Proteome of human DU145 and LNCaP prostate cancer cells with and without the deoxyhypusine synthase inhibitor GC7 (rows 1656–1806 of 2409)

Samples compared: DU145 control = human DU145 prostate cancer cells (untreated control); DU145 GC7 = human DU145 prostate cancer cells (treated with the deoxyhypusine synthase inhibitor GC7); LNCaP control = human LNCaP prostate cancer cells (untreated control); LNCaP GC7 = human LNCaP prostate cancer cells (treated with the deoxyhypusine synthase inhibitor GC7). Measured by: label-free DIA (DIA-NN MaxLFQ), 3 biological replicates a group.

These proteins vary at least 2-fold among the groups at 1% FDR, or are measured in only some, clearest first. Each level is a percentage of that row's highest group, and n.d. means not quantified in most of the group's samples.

| gene | accession | DU145 control | DU145 GC7 | LNCaP control | LNCaP GC7 |
| --- | --- | --- | --- | --- | --- |
| HADHA | P40939 | 100 | 35 | 96 | 80 |
| SPG21 | Q9NZD8 | 40 | 40 | 97 | 100 |
| CCDC124 | Q96CT7 | 41 | 39 | 80 | 100 |
| GOLGA3 | Q08378 | 44 | 52 | 100 | 99 |
| SLC25A5/SLC25A4/SLC25A6 | P05141 | 50 | 52 | 90 | 100 |
| VPS26B | Q4G0F5 | 45 | 44 | 97 | 100 |
| WAPL | Q7Z5K2 | 100 | 91 | 42 | 45 |
| P3H1 | Q32P28 | 100 | 98 | 48 | 51 |
| COG8 | Q96MW5 | 48 | 49 | 100 | 100 |
| STX4 | Q12846 | 94 | 100 | 47 | 46 |
| RFX1 | P22670 | 81 | 100 | 37 | 39 |
| TRAPPC8 | Q9Y2L5 | 43 | 51 | 100 | 99 |
| CKS1B | P61024 | 100 | 68 | 38 | 42 |
| CHMP1B | Q7LBR1 | 100 | 94 | 39 | 47 |
| SAAL1 | Q96ER3 | 88 | 100 | 42 | 42 |
| DCAF6 | Q58WW2 | 46 | 40 | 100 | 86 |
| GNA13 | Q14344 | 94 | 100 | 45 | 50 |
| HEBP1 | Q9NRV9 | 51 | 48 | 100 | 96 |
| PIP5K1A | Q99755 | 100 | 95 | 42 | 46 |
| ADAM15 | Q13444 | 49 | 56 | 100 | 98 |
| CHEK1 | O14757 | 100 | 83 | 48 | 38 |
| SEC24A | O95486 | 52 | 50 | 99 | 100 |
| SAP30BP | Q9UHR5 | 100 | 87 | 45 | 46 |
| WBP2 | Q969T9 | 54 | 46 | 100 | 94 |
| GALNT7 | Q86SF2 | 48 | 52 | 93 | 100 |
| ZNHIT6 | Q9NWK9 | 100 | 83 | 31 | 49 |
| HOMER2 | Q9NSB8 | 34 | n.d. | 97 | 100 |
| EXOC6B | Q9Y2D4 | 95 | 100 | 47 | 44 |
| NLRX1 | Q86UT6 | 41 | 43 | 100 | 85 |
| PRNP | P04156 | 63 | 100 | 38 | 44 |
| AKAP13 | Q12802 | 89 | 100 | 49 | 43 |
| EI24 | O14681 | 47 | 40 | 100 | 94 |
| MRPL53 | Q96EL3 | 71 | 37 | 100 | 43 |
| TPCN1 | Q9ULQ1 | 100 | 92 | 36 | 35 |
| MTG1 | Q9BT17 | 23 | n.d. | 100 | 38 |
| MRPL50 | Q8N5N7 | 50 | n.d. | 100 | 41 |
| UQCRC1 | P31930 | 69 | 49 | 100 | 82 |
| ERI3 | O43414 | 48 | 44 | 100 | 94 |
| USP13 | Q92995 | 45 | 47 | 100 | 99 |
| ATP5MK | Q96IX5 | 58 | 40 | 100 | 85 |
| APOOL | Q6UXV4 | 46 | 40 | 100 | 100 |
| CDK7 | P50613 | 100 | 76 | 43 | 43 |
| BAIAP2 | Q9UQB8 | 49 | 43 | 100 | 92 |
| KIAA0930 | Q6ICG6 | 38 | n.d. | 94 | 100 |
| ASRGL1 | Q7L266 | 97 | 100 | 31 | 40 |
| PHIP | Q8WWQ0 | 80 | 100 | 23 | 34 |
| SUN2 | Q9UH99 | 54 | 49 | 100 | 100 |
| ZDHHC6 | Q9H6R6 | 95 | 100 | 31 | 39 |
| MIEF1 | L0R8F8 | 64 | n.d. | 100 | 33 |
| TGOLN2 | O43493 | 73 | 100 | 43 | 40 |
| LENG8 | Q96PV6 | 74 | 100 | 40 | 38 |
| MIER1 | Q8N108 | 100 | 90 | 38 | 41 |
| MROH1 | Q8NDA8 | 49 | 40 | 87 | 100 |
| MIPEP | Q99797 | 52 | 36 | 100 | 72 |
| DOCK4 | Q8N1I0 | 92 | 100 | 22 | 38 |
| WDR76 | Q9H967 | 100 | 63 | 41 | 32 |
| STK10 | O94804 | 100 | 99 | 33 | 34 |
| POLD1 | P28340 | 93 | 100 | 52 | 48 |
| SRXN1 | Q9BYN0 | 84 | 100 | 36 | 46 |
| YRDC | Q86U90 | 47 | 41 | 100 | 97 |
| UBFD1 | O14562 | 38 | 56 | 94 | 100 |
| NDUFB6 | O95139 | 34 | 39 | 96 | 100 |
| B4GAT1 | O43505 | 51 | 44 | 98 | 100 |
| CD46 | P15529 | 92 | 100 | 40 | 45 |
| UQCRC2 | P22695 | 65 | 47 | 100 | 77 |
| BABAM2 | Q9NXR7 | 88 | 100 | 50 | 51 |
| BRD3 | Q15059 | 35 | 49 | 78 | 100 |
| UTP4 | Q969X6 | 91 | 100 | 41 | 41 |
| ERBB2 | P04626 | 27 | 30 | 100 | 95 |
| CLUH | O75153 | 51 | 50 | 100 | 93 |
| BTF3L4 | Q96K17 | 48 | 48 | 97 | 100 |
| SPATS2L | Q9NUQ6 | 100 | 87 | 41 | 42 |
| HELZ2 | Q9BYK8 | 100 | 96 | 42 | 43 |
| UXT | Q9UBK9 | 100 | 96 | 50 | 55 |
| PTPMT1 | Q8WUK0 | 40 | 44 | 98 | 100 |
| FITM2 | Q8N6M3 | 43 | 38 | 100 | 89 |
| GTPBP2 | Q9BX10 | 54 | 100 | 39 | 58 |
| PTPRE | P23469 | 96 | 100 | 34 | 27 |
| PMPCA | Q10713 | 64 | 47 | 100 | 92 |
| HADHB | P55084 | 96 | 31 | 100 | 88 |
| SPTY2D1 | Q68D10 | 33 | 42 | 100 | 96 |
| NFKBIB | Q15653 | 94 | 100 | 41 | 47 |
| STBD1 | O95210 | 42 | 42 | 100 | 99 |
| PLAAT3 | P53816 | 100 | 82 | 28 | n.d. |
| CHST14 | Q8NCH0 | 100 | 86 | 56 | 47 |
| ARHGEF7 | Q14155 | 99 | 100 | 57 | 49 |
| CNNM4 | Q6P4Q7 | 49 | 59 | 88 | 100 |
| NEFM | P07197 | 97 | 100 | 42 | 41 |
| GTPBP10 | A4D1E9 | 41 | n.d. | 100 | 51 |
| STAM2 | O75886 | 83 | 100 | 43 | 48 |
| RUSF1 | Q96GQ5 | 44 | 46 | 100 | 98 |
| EPB41L5 | Q9HCM4 | 42 | 43 | 85 | 100 |
| MAP1LC3B2/MAP1LC3B | A6NCE7 | 100 | 75 | 41 | 49 |
| PFKFB3 | Q16875 | 100 | 68 | 47 | 42 |
| MRPS12 | O15235 | 82 | n.d. | 100 | 20 |
| THEM4 | Q5T1C6 | 33 | 43 | 100 | 90 |
| VPS36 | Q86VN1 | 100 | 96 | 49 | 42 |
| MINDY3 | Q9H8M7 | 45 | 44 | 100 | 97 |
| NCOA4 | Q13772 | 100 | 82 | 65 | 32 |
| GNB4 | Q9HAV0 | 100 | 99 | 36 | 37 |
| PHKG2 | P15735 | 48 | 49 | 90 | 100 |
| EARS2 | Q5JPH6 | 58 | 43 | 100 | 67 |
| GADD45GIP1 | Q8TAE8 | 25 | n.d. | 100 | 36 |
| SMIM7 | Q9BQ49 | 35 | 59 | 82 | 100 |
| RALB | P11234 | 100 | 91 | 36 | 47 |
| OIP5 | O43482 | 100 | 69 | 31 | n.d. |
| BLOC1S3 | Q6QNY0 | 29 | n.d. | 71 | 100 |
| KIF14 | Q15058 | 100 | 83 | 41 | 37 |
| GRSF1 | Q12849 | 63 | 44 | 100 | 82 |
| P3H4 | Q92791 | 34 | n.d. | 100 | 78 |
| DHRS7B | Q6IAN0 | 42 | 56 | 100 | 96 |
| LPGAT1 | Q92604 | 100 | 94 | 36 | 38 |
| PANK4 | Q9NVE7 | 49 | 52 | 93 | 100 |
| RNF31 | Q96EP0 | 35 | 43 | 91 | 100 |
| TMEM259 | Q4ZIN3 | 100 | 80 | 32 | 43 |
| EXOSC1 | Q9Y3B2 | 93 | 100 | 47 | 52 |
| PDPK1 | O15530 | 40 | 46 | 100 | 96 |
| VKORC1 | Q9BQB6 | 92 | 100 | 48 | 48 |
| FN3K | Q9H479 | 25 | 29 | 94 | 100 |
| ERC1 | Q8IUD2 | 83 | 100 | 48 | 46 |
| HPF1 | Q9NWY4 | 44 | 44 | 100 | 95 |
| MESD | Q14696 | 92 | 100 | 46 | 52 |
| GTF2H4 | Q92759 | 100 | 94 | 50 | 46 |
| SIPA1L1 | O43166 | 65 | 100 | 36 | 35 |
| MRPL44 | Q9H9J2 | 52 | n.d. | 100 | 39 |
| DIS3L2 | Q8IYB7 | 100 | 89 | 42 | 45 |
| H4C1 | P62805 | 44 | 51 | 73 | 100 |
| CAPN5 | O15484 | 23 | 43 | 84 | 100 |
| ARNT | P27540 | 100 | 90 | 38 | 42 |
| ADGRG6 | Q86SQ4 | 61 | 44 | 98 | 100 |
| FPGT | O14772 | 45 | 45 | 100 | 100 |
| TK1 | P04183 | 100 | 58 | 41 | 38 |
| VMA12 | Q8N511 | n.d. | 28 | 100 | 78 |
| GOSR2 | O14653 | 100 | 92 | 40 | 47 |
| ARHGEF11 | O15085 | 71 | 100 | 47 | 38 |
| QTRT2 | Q9H974 | 97 | 100 | 55 | 46 |
| PBK | Q96KB5 | 60 | 46 | 100 | 92 |
| ATXN2 | Q99700 | 93 | 100 | 51 | 49 |
| SSH1 | Q8WYL5 | 91 | 100 | 34 | 23 |
| EXOG | Q9Y2C4 | 47 | 41 | 100 | 96 |
| BIN1 | O00499 | 49 | 49 | 100 | 99 |
| TRIM21 | P19474 | 100 | 91 | 46 | 42 |
| PCNT | O95613 | 100 | 100 | 43 | 38 |
| ABR | Q12979 | 99 | 100 | 46 | 57 |
| SLC15A4 | Q8N697 | 100 | 85 | n.d. | 31 |
| MSI2 | Q96DH6 | 44 | 58 | 94 | 100 |
| SNX8 | Q9Y5X2 | 79 | 100 | 46 | 24 |
| PDE6D | O43924 | 100 | 72 | 36 | 39 |
| LIMD1 | Q9UGP4 | 49 | 47 | 91 | 100 |
| PHC2 | Q8IXK0 | 83 | 100 | 41 | 58 |
| METTL14 | Q9HCE5 | 100 | 85 | 46 | 40 |